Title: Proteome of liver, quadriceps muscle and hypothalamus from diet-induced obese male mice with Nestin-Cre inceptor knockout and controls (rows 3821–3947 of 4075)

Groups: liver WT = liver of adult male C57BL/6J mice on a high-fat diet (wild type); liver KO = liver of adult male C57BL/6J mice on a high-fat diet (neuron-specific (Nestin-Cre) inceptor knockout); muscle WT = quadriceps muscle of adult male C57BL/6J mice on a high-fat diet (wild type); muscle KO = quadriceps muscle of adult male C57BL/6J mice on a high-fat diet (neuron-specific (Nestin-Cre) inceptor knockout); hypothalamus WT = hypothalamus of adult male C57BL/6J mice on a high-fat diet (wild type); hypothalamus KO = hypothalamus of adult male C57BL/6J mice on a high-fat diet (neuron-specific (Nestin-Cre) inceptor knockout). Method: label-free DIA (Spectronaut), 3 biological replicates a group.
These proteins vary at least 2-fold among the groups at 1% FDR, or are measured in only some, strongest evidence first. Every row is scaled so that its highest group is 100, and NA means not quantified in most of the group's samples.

Cardiac-enriched FHL2-interacting protein (CEFIP): liver WT = NA, liver KO = NA, muscle WT = 100, muscle KO = 67, hypothalamus WT = NA, hypothalamus KO = NA; Leucine-rich repeat-containing protein 39 (Lrrc39): liver WT = NA, liver KO = NA, muscle WT = 72, muscle KO = 100, hypothalamus WT = NA, hypothalamus KO = NA; Double C2-like domain-containing protein alpha (Doc2a): liver WT = NA, liver KO = NA, muscle WT = NA, muscle KO = NA, hypothalamus WT = 100, hypothalamus KO = 76; 17-beta-hydroxysteroid dehydrogenase type 6 (Hsd17b6): liver WT = 56, liver KO = 100, muscle WT = NA, muscle KO = NA, hypothalamus WT = NA, hypothalamus KO = NA; Isoform of Q9EQZ7, Regulating synaptic membrane exocytosis 2 (Rims2): liver WT = NA, liver KO = NA, muscle WT = NA, muscle KO = NA, hypothalamus WT = 88, hypothalamus KO = 100; Glucose-6-phosphatase catalytic subunit 1 (G6pc1): liver WT = 73, liver KO = 100, muscle WT = NA, muscle KO = NA, hypothalamus WT = NA, hypothalamus KO = NA; Isoform of P04939, Lipocln_cytosolic_FA-bd_dom domain-containing protein (Mup3): liver WT = 100, liver KO = 60, muscle WT = NA, muscle KO = NA, hypothalamus WT = NA, hypothalamus KO = NA; Serine/threonine-protein kinase DCLK1 (Dclk1): liver WT = NA, liver KO = NA, muscle WT = NA, muscle KO = NA, hypothalamus WT = 100, hypothalamus KO = 91; Calmin (Clmn): liver WT = 69, liver KO = 88, muscle WT = NA, muscle KO = NA, hypothalamus WT = 95, hypothalamus KO = 100; Aldo_ket_red domain-containing protein (Akr1c12): liver WT = 100, liver KO = 62, muscle WT = NA, muscle KO = NA, hypothalamus WT = NA, hypothalamus KO = NA; All-trans-retinol dehydrogenase [NAD(+)] ADH4 (Adh4): liver WT = 100, liver KO = 83, muscle WT = NA, muscle KO = NA, hypothalamus WT = NA, hypothalamus KO = NA; Calcipressin-1 (Rcan1): liver WT = NA, liver KO = NA, muscle WT = 100, muscle KO = 85, hypothalamus WT = 77, hypothalamus KO = 71; G-protein coupled receptor family C group 5 member B (Gprc5b): liver WT = NA, liver KO = NA, muscle WT = NA, muscle KO = NA, hypothalamus WT = 100, hypothalamus KO = 71; PGC-1 and ERR-induced regulator in muscle protein 1 (Perm1): liver WT = NA, liver KO = NA, muscle WT = 72, muscle KO = 100, hypothalamus WT = NA, hypothalamus KO = NA; Pro-neuropeptide Y (Npy): liver WT = NA, liver KO = NA, muscle WT = NA, muscle KO = NA, hypothalamus WT = 100, hypothalamus KO = 73; Neuroendocrine protein 7B2 (Scg5): liver WT = NA, liver KO = NA, muscle WT = NA, muscle KO = NA, hypothalamus WT = 90, hypothalamus KO = 100; DnaJ homolog subfamily B member 5 (Dnajb5): liver WT = NA, liver KO = NA, muscle WT = 100, muscle KO = 71, hypothalamus WT = NA, hypothalamus KO = NA; 5'-deoxynucleotidase HDDC2 (Hddc2): liver WT = NA, liver KO = NA, muscle WT = 62, muscle KO = 88, hypothalamus WT = 77, hypothalamus KO = 100; SH3 and cysteine-rich domain-containing protein 3 (Stac3): liver WT = NA, liver KO = NA, muscle WT = 88, muscle KO = 100, hypothalamus WT = NA, hypothalamus KO = NA; Asialoglycoprotein receptor 1 (Asgr1): liver WT = 100, liver KO = 63, muscle WT = NA, muscle KO = NA, hypothalamus WT = NA, hypothalamus KO = NA; Coagulation factor IX (F9): liver WT = 70, liver KO = 100, muscle WT = NA, muscle KO = NA, hypothalamus WT = NA, hypothalamus KO = NA.
Neural cell adhesion molecule L1-like protein (Chl1): liver WT = NA, liver KO = NA, muscle WT = NA, muscle KO = NA, hypothalamus WT = 100, hypothalamus KO = 92; Lymphocyte antigen 6H (Ly6h): liver WT = NA, liver KO = NA, muscle WT = NA, muscle KO = NA, hypothalamus WT = 100, hypothalamus KO = 90; Immunoglobulin-like and fibronectin type III domain-containing protein 1 (Igfn1): liver WT = NA, liver KO = NA, muscle WT = 85, muscle KO = 100, hypothalamus WT = NA, hypothalamus KO = NA; Ankyrin repeat and SOCS box protein 2 (Asb2): liver WT = NA, liver KO = NA, muscle WT = 71, muscle KO = 100, hypothalamus WT = NA, hypothalamus KO = NA; Gamma-aminobutyric acid type B receptor subunit 2 (Gabbr2): liver WT = NA, liver KO = NA, muscle WT = NA, muscle KO = NA, hypothalamus WT = 100, hypothalamus KO = 93; Poly(rC)-binding protein 3 (Pcbp3): liver WT = NA, liver KO = NA, muscle WT = NA, muscle KO = NA, hypothalamus WT = 100, hypothalamus KO = 93; Sodium channel regulatory subunit beta-3 (Scn3b): liver WT = NA, liver KO = NA, muscle WT = NA, muscle KO = NA, hypothalamus WT = 100, hypothalamus KO = 78; Long-chain-fatty-acid--CoA ligase ACSBG1 (Acsbg1): liver WT = NA, liver KO = NA, muscle WT = NA, muscle KO = NA, hypothalamus WT = 100, hypothalamus KO = 92; Glucokinase regulatory protein (Gckr): liver WT = 100, liver KO = 86, muscle WT = NA, muscle KO = NA, hypothalamus WT = NA, hypothalamus KO = NA; Integral membrane protein 2C (Itm2c): liver WT = NA, liver KO = NA, muscle WT = NA, muscle KO = NA, hypothalamus WT = 100, hypothalamus KO = 92; Hippocalcin-like protein 4 (Hpcal4): liver WT = NA, liver KO = NA, muscle WT = NA, muscle KO = NA, hypothalamus WT = 100, hypothalamus KO = 94; Protein FAM171A2 (Fam171a2): liver WT = NA, liver KO = NA, muscle WT = NA, muscle KO = NA, hypothalamus WT = 100, hypothalamus KO = 86; F-box only protein 40 (Fbxo40): liver WT = NA, liver KO = NA, muscle WT = 91, muscle KO = 100, hypothalamus WT = NA, hypothalamus KO = NA; Vesicular glutamate transporter 1 (Slc17a7): liver WT = NA, liver KO = NA, muscle WT = NA, muscle KO = NA, hypothalamus WT = 79, hypothalamus KO = 100; Gamma-aminobutyric acid receptor subunit gamma-2 (Gabrg2): liver WT = NA, liver KO = NA, muscle WT = NA, muscle KO = NA, hypothalamus WT = 100, hypothalamus KO = 91; Leiomodin-3 (Lmod3): liver WT = NA, liver KO = NA, muscle WT = 100, muscle KO = 72, hypothalamus WT = NA, hypothalamus KO = NA; Guanine nucleotide-binding protein G(o) subunit alpha (Gnao1): liver WT = NA, liver KO = NA, muscle WT = NA, muscle KO = NA, hypothalamus WT = 100, hypothalamus KO = 94; Membrane-associated guanylate kinase, WW and PDZ domain-containing protein 2 (Magi2): liver WT = NA, liver KO = NA, muscle WT = NA, muscle KO = NA, hypothalamus WT = 93, hypothalamus KO = 100; CaM kinase-like vesicle-associated protein (Camkv): liver WT = NA, liver KO = NA, muscle WT = NA, muscle KO = NA, hypothalamus WT = 90, hypothalamus KO = 100; Peroxisomal membrane protein 11C (Pex11g): liver WT = 66, liver KO = 100, muscle WT = NA, muscle KO = NA, hypothalamus WT = NA, hypothalamus KO = NA; Syntaxin-binding protein 5-like (Stxbp5l): liver WT = NA, liver KO = NA, muscle WT = 78, muscle KO = NA, hypothalamus WT = 100, hypothalamus KO = 98.
SEC14-like protein 4 (Sec14l4): liver WT = 100, liver KO = 92, muscle WT = NA, muscle KO = NA, hypothalamus WT = NA, hypothalamus KO = NA; Oligodendrocyte-myelin glycoprotein (Omg): liver WT = NA, liver KO = NA, muscle WT = NA, muscle KO = NA, hypothalamus WT = 94, hypothalamus KO = 100; Potassium/sodium hyperpolarization-activated cyclic nucleotide-gated channel 2 (Hcn2): liver WT = NA, liver KO = NA, muscle WT = NA, muscle KO = NA, hypothalamus WT = 81, hypothalamus KO = 100; PILR alpha-associated neural protein (Pianp): liver WT = NA, liver KO = NA, muscle WT = NA, muscle KO = NA, hypothalamus WT = 100, hypothalamus KO = 75; Sideroflexin-2 (Sfxn2): liver WT = 100, liver KO = 69, muscle WT = NA, muscle KO = NA, hypothalamus WT = NA, hypothalamus KO = NA; CUGBP Elav-like family member 4 (Celf4): liver WT = NA, liver KO = NA, muscle WT = NA, muscle KO = NA, hypothalamus WT = 100, hypothalamus KO = 81; Neuronal cell adhesion molecule (Nrcam): liver WT = NA, liver KO = NA, muscle WT = NA, muscle KO = NA, hypothalamus WT = 92, hypothalamus KO = 100; Ermin (Ermn): liver WT = NA, liver KO = NA, muscle WT = NA, muscle KO = NA, hypothalamus WT = 80, hypothalamus KO = 100; Murinoglobulin-2 (Mug2): liver WT = 100, liver KO = 75, muscle WT = NA, muscle KO = NA, hypothalamus WT = NA, hypothalamus KO = NA; Neuroligin-3 (Nlgn3): liver WT = NA, liver KO = NA, muscle WT = NA, muscle KO = NA, hypothalamus WT = 100, hypothalamus KO = 79; 1-acyl-sn-glycerol-3-phosphate acyltransferase beta (Agpat2): liver WT = 100, liver KO = 73, muscle WT = NA, muscle KO = NA, hypothalamus WT = NA, hypothalamus KO = NA; Aldo_ket_red domain-containing protein (Akr1c19): liver WT = 100, liver KO = 69, muscle WT = NA, muscle KO = NA, hypothalamus WT = NA, hypothalamus KO = NA; Proton myo-inositol cotransporter (Slc2a13): liver WT = NA, liver KO = NA, muscle WT = NA, muscle KO = NA, hypothalamus WT = 100, hypothalamus KO = 78; Solute carrier family 22 member 27 (Slc22a27): liver WT = 100, liver KO = 74, muscle WT = NA, muscle KO = NA, hypothalamus WT = NA, hypothalamus KO = NA; 3-ketoacyl-CoA thiolase B, peroxisomal (Acaa1b): liver WT = 100, liver KO = 82, muscle WT = NA, muscle KO = NA, hypothalamus WT = NA, hypothalamus KO = NA; Amyloid-beta A4 precursor protein-binding family A member 1 (Apba1): liver WT = NA, liver KO = NA, muscle WT = NA, muscle KO = NA, hypothalamus WT = 100, hypothalamus KO = 95; Cold shock domain-containing protein C2 (Csdc2): liver WT = NA, liver KO = NA, muscle WT = NA, muscle KO = NA, hypothalamus WT = 100, hypothalamus KO = 88; Acyl-coenzyme A amino acid N-acyltransferase 1 (Acnat1): liver WT = 100, liver KO = 90, muscle WT = NA, muscle KO = NA, hypothalamus WT = NA, hypothalamus KO = NA; Isoform of O35927, Catenin delta-2 (Ctnnd2): liver WT = NA, liver KO = NA, muscle WT = NA, muscle KO = NA, hypothalamus WT = 96, hypothalamus KO = 100; Membrane-associated phosphatidylinositol transfer protein 1 (Pitpnm1): liver WT = NA, liver KO = NA, muscle WT = NA, muscle KO = NA, hypothalamus WT = 95, hypothalamus KO = 100; Protein SCAI (Scai): liver WT = NA, liver KO = NA, muscle WT = NA, muscle KO = NA, hypothalamus WT = 90, hypothalamus KO = 100.
Semaphorin-3C (Sema3c): liver WT = NA, liver KO = NA, muscle WT = 100, muscle KO = 73, hypothalamus WT = NA, hypothalamus KO = NA; Amyloid beta precursor like protein 1 (Aplp1): liver WT = NA, liver KO = NA, muscle WT = NA, muscle KO = NA, hypothalamus WT = 100, hypothalamus KO = 95; Very-long-chain (3R)-3-hydroxyacyl-CoA dehydratase 1 (Hacd1): liver WT = NA, liver KO = NA, muscle WT = 100, muscle KO = 73, hypothalamus WT = NA, hypothalamus KO = NA; Alanine--glyoxylate aminotransferase (Agxt): liver WT = 100, liver KO = 77, muscle WT = NA, muscle KO = NA, hypothalamus WT = NA, hypothalamus KO = NA; Phenazine biosynthesis-like domain-containing protein 2 (Pbld2): liver WT = 100, liver KO = 93, muscle WT = NA, muscle KO = NA, hypothalamus WT = NA, hypothalamus KO = NA; Axin interactor, dorsalization-associated protein (Aida): liver WT = NA, liver KO = NA, muscle WT = NA, muscle KO = NA, hypothalamus WT = 100, hypothalamus KO = 95; Isoform of P24288, Branched-chain-amino-acid aminotransferase (Bcat1): liver WT = NA, liver KO = NA, muscle WT = NA, muscle KO = NA, hypothalamus WT = 96, hypothalamus KO = 100; Protein kinase C gamma type (Prkcg): liver WT = NA, liver KO = NA, muscle WT = NA, muscle KO = NA, hypothalamus WT = 92, hypothalamus KO = 100; Dihydropyrimidinase-related protein 4 (Dpysl4): liver WT = NA, liver KO = NA, muscle WT = NA, muscle KO = NA, hypothalamus WT = 100, hypothalamus KO = 96; Ras-related protein Rab-6B (Rab6b): liver WT = NA, liver KO = NA, muscle WT = NA, muscle KO = NA, hypothalamus WT = 95, hypothalamus KO = 100; Kynurenine 3-monooxygenase (Kmo): liver WT = 100, liver KO = 94, muscle WT = NA, muscle KO = NA, hypothalamus WT = NA, hypothalamus KO = NA; Immunoglobulin-like domain-containing receptor 2 (Ildr2): liver WT = NA, liver KO = NA, muscle WT = NA, muscle KO = NA, hypothalamus WT = 100, hypothalamus KO = 95; Synaptotagmin-5 (Syt5): liver WT = NA, liver KO = NA, muscle WT = NA, muscle KO = NA, hypothalamus WT = 100, hypothalamus KO = 82; Zinc finger C2HC domain-containing protein 1A (Zc2hc1a): liver WT = NA, liver KO = NA, muscle WT = NA, muscle KO = NA, hypothalamus WT = 100, hypothalamus KO = 96; Cell cycle exit and neuronal differentiation protein 1 (Cend1): liver WT = NA, liver KO = NA, muscle WT = NA, muscle KO = NA, hypothalamus WT = 77, hypothalamus KO = 100; Synaptogyrin-3 (Syngr3): liver WT = NA, liver KO = NA, muscle WT = NA, muscle KO = NA, hypothalamus WT = 100, hypothalamus KO = 95; Syntaphilin (Snph): liver WT = NA, liver KO = NA, muscle WT = NA, muscle KO = NA, hypothalamus WT = 100, hypothalamus KO = 94; 60 kDa lysophospholipase (Aspg): liver WT = 80, liver KO = 100, muscle WT = NA, muscle KO = NA, hypothalamus WT = NA, hypothalamus KO = NA; Sodium/calcium exchanger 2 (Slc8a2): liver WT = NA, liver KO = NA, muscle WT = NA, muscle KO = NA, hypothalamus WT = 96, hypothalamus KO = 100; Chondroitin sulfate proteoglycan 4 (Cspg4): liver WT = NA, liver KO = 75, muscle WT = 96, muscle KO = 85, hypothalamus WT = 100, hypothalamus KO = 98; Coiled-coil domain-containing protein 136 (Ccdc136): liver WT = NA, liver KO = NA, muscle WT = NA, muscle KO = NA, hypothalamus WT = 93, hypothalamus KO = 100.
Aspartate dehydrogenase domain-containing protein (Aspdh): liver WT = 92, liver KO = 100, muscle WT = NA, muscle KO = NA, hypothalamus WT = NA, hypothalamus KO = NA; Ras-related protein Rab-3C (Rab3c): liver WT = NA, liver KO = NA, muscle WT = NA, muscle KO = NA, hypothalamus WT = 96, hypothalamus KO = 100; Tubulin beta-4A chain (Tubb4a): liver WT = NA, liver KO = NA, muscle WT = NA, muscle KO = NA, hypothalamus WT = 100, hypothalamus KO = 96; Protein phosphatase 1E (Ppm1e): liver WT = NA, liver KO = NA, muscle WT = NA, muscle KO = NA, hypothalamus WT = 94, hypothalamus KO = 100; Ankyrin repeat and SOCS box protein 14 (Asb14): liver WT = NA, liver KO = NA, muscle WT = 85, muscle KO = 100, hypothalamus WT = NA, hypothalamus KO = NA; Voltage-dependent calcium channel beta subunit-associated regulatory protein (Cbarp): liver WT = NA, liver KO = NA, muscle WT = NA, muscle KO = NA, hypothalamus WT = 100, hypothalamus KO = 85; Asc-type amino acid transporter 1 (Slc7a10): liver WT = NA, liver KO = NA, muscle WT = NA, muscle KO = NA, hypothalamus WT = 100, hypothalamus KO = 96; Cerebral dopamine neurotrophic factor (Cdnf): liver WT = NA, liver KO = NA, muscle WT = 100, muscle KO = 82, hypothalamus WT = NA, hypothalamus KO = NA; Myomesin-3 (Myom3): liver WT = NA, liver KO = NA, muscle WT = 100, muscle KO = 91, hypothalamus WT = NA, hypothalamus KO = NA; MAGUK p55 subfamily member 2 (Mpp2): liver WT = NA, liver KO = NA, muscle WT = NA, muscle KO = NA, hypothalamus WT = 96, hypothalamus KO = 100; Chloride channel protein 1 (Clcn1): liver WT = NA, liver KO = NA, muscle WT = 86, muscle KO = 100, hypothalamus WT = NA, hypothalamus KO = NA; F-box only protein 2 (Fbxo2): liver WT = NA, liver KO = NA, muscle WT = NA, muscle KO = NA, hypothalamus WT = 84, hypothalamus KO = 100; CB1 cannabinoid receptor-interacting protein 1 (Cnrip1): liver WT = NA, liver KO = NA, muscle WT = NA, muscle KO = NA, hypothalamus WT = 100, hypothalamus KO = 96; Ephrin-B3 (Efnb3): liver WT = NA, liver KO = NA, muscle WT = NA, muscle KO = NA, hypothalamus WT = 100, hypothalamus KO = 85; Caveolae-associated protein 4 (Cavin4): liver WT = NA, liver KO = NA, muscle WT = 95, muscle KO = 100, hypothalamus WT = NA, hypothalamus KO = NA; Isoform of Q6NXK7, Inactive dipeptidyl peptidase 10 (Dpp10): liver WT = NA, liver KO = NA, muscle WT = NA, muscle KO = NA, hypothalamus WT = 96, hypothalamus KO = 100; Acyl-coenzyme A synthetase ACSM3, mitochondrial (Acsm3): liver WT = 81, liver KO = 100, muscle WT = NA, muscle KO = NA, hypothalamus WT = NA, hypothalamus KO = NA; Perilipin-1 (Plin1): liver WT = NA, liver KO = NA, muscle WT = 100, muscle KO = 83, hypothalamus WT = NA, hypothalamus KO = NA; Liver carboxylesterase 1 (Ces1): liver WT = 82, liver KO = 100, muscle WT = NA, muscle KO = NA, hypothalamus WT = NA, hypothalamus KO = NA; Trophoblast glycoprotein (Tpbg): liver WT = NA, liver KO = NA, muscle WT = NA, muscle KO = NA, hypothalamus WT = 100, hypothalamus KO = 85; ATP-sensitive inward rectifier potassium channel 10 (Kcnj10): liver WT = NA, liver KO = NA, muscle WT = NA, muscle KO = NA, hypothalamus WT = 100, hypothalamus KO = 87.
Kynurenine formamidase (Afmid): liver WT = 100, liver KO = 83, muscle WT = NA, muscle KO = NA, hypothalamus WT = NA, hypothalamus KO = NA; Cis-retinol/3alpha hydroxysterol short-chain dehydrogenase-like protein (Rdh16f2): liver WT = 87, liver KO = 100, muscle WT = NA, muscle KO = NA, hypothalamus WT = NA, hypothalamus KO = NA; Neuronal-specific septin-3 (Septin3): liver WT = NA, liver KO = NA, muscle WT = NA, muscle KO = NA, hypothalamus WT = 100, hypothalamus KO = 97; Sodium-driven chloride bicarbonate exchanger (Slc4a10): liver WT = NA, liver KO = NA, muscle WT = NA, muscle KO = NA, hypothalamus WT = 100, hypothalamus KO = 97; Tetraspanin-2 (Tspan2): liver WT = NA, liver KO = NA, muscle WT = NA, muscle KO = NA, hypothalamus WT = 83, hypothalamus KO = 100; Popeye domain-containing protein 2 (Popdc2): liver WT = NA, liver KO = NA, muscle WT = 100, muscle KO = 95, hypothalamus WT = NA, hypothalamus KO = NA; Metabotropic glycine receptor (Gpr158): liver WT = NA, liver KO = NA, muscle WT = NA, muscle KO = NA, hypothalamus WT = 100, hypothalamus KO = 97; Serine/threonine-protein kinase 32C (Stk32c): liver WT = NA, liver KO = NA, muscle WT = NA, muscle KO = NA, hypothalamus WT = 100, hypothalamus KO = 87; ELAV-like protein 4 (Elavl4): liver WT = NA, liver KO = NA, muscle WT = NA, muscle KO = NA, hypothalamus WT = 83, hypothalamus KO = 100; Potassium voltage-gated channel subfamily A member 1 (Kcna1): liver WT = NA, liver KO = NA, muscle WT = NA, muscle KO = NA, hypothalamus WT = 89, hypothalamus KO = 100; Phytanoyl-CoA hydroxylase-interacting protein (Phyhip): liver WT = NA, liver KO = NA, muscle WT = NA, muscle KO = NA, hypothalamus WT = 100, hypothalamus KO = 97; Hydroxyproline dehydrogenase (Prodh2): liver WT = 100, liver KO = 85, muscle WT = NA, muscle KO = NA, hypothalamus WT = NA, hypothalamus KO = NA; Diacylglycerol kinase beta (Dgkb): liver WT = NA, liver KO = NA, muscle WT = NA, muscle KO = NA, hypothalamus WT = 100, hypothalamus KO = 86; Citron Rho-interacting kinase (Cit): liver WT = NA, liver KO = NA, muscle WT = NA, muscle KO = NA, hypothalamus WT = 100, hypothalamus KO = 96; Guanine nucleotide-binding protein subunit beta-5 (Gnb5): liver WT = NA, liver KO = NA, muscle WT = NA, muscle KO = NA, hypothalamus WT = 96, hypothalamus KO = 100; GTP-binding protein Di-Ras2 (Diras2): liver WT = NA, liver KO = NA, muscle WT = NA, muscle KO = NA, hypothalamus WT = 88, hypothalamus KO = 100; Cartilage intermediate layer protein 2 (Cilp2): liver WT = NA, liver KO = NA, muscle WT = 89, muscle KO = 100, hypothalamus WT = NA, hypothalamus KO = NA; Brefeldin A-inhibited guanine nucleotide-exchange protein 3 (Arfgef3): liver WT = NA, liver KO = NA, muscle WT = NA, muscle KO = NA, hypothalamus WT = 100, hypothalamus KO = 97; Solute carrier family 7 member 14 (Slc7a14): liver WT = NA, liver KO = NA, muscle WT = NA, muscle KO = NA, hypothalamus WT = 100, hypothalamus KO = 89; Solute carrier family 2, facilitated glucose transporter member 3 (Slc2a3): liver WT = NA, liver KO = NA, muscle WT = NA, muscle KO = NA, hypothalamus WT = 98, hypothalamus KO = 100; Pro-thyrotropin-releasing hormone (Trh): liver WT = NA, liver KO = NA, muscle WT = NA, muscle KO = NA, hypothalamus WT = 88, hypothalamus KO = 100.
Polymeric immunoglobulin receptor (Pigr): liver WT = 100, liver KO = 89, muscle WT = NA, muscle KO = NA, hypothalamus WT = NA, hypothalamus KO = NA.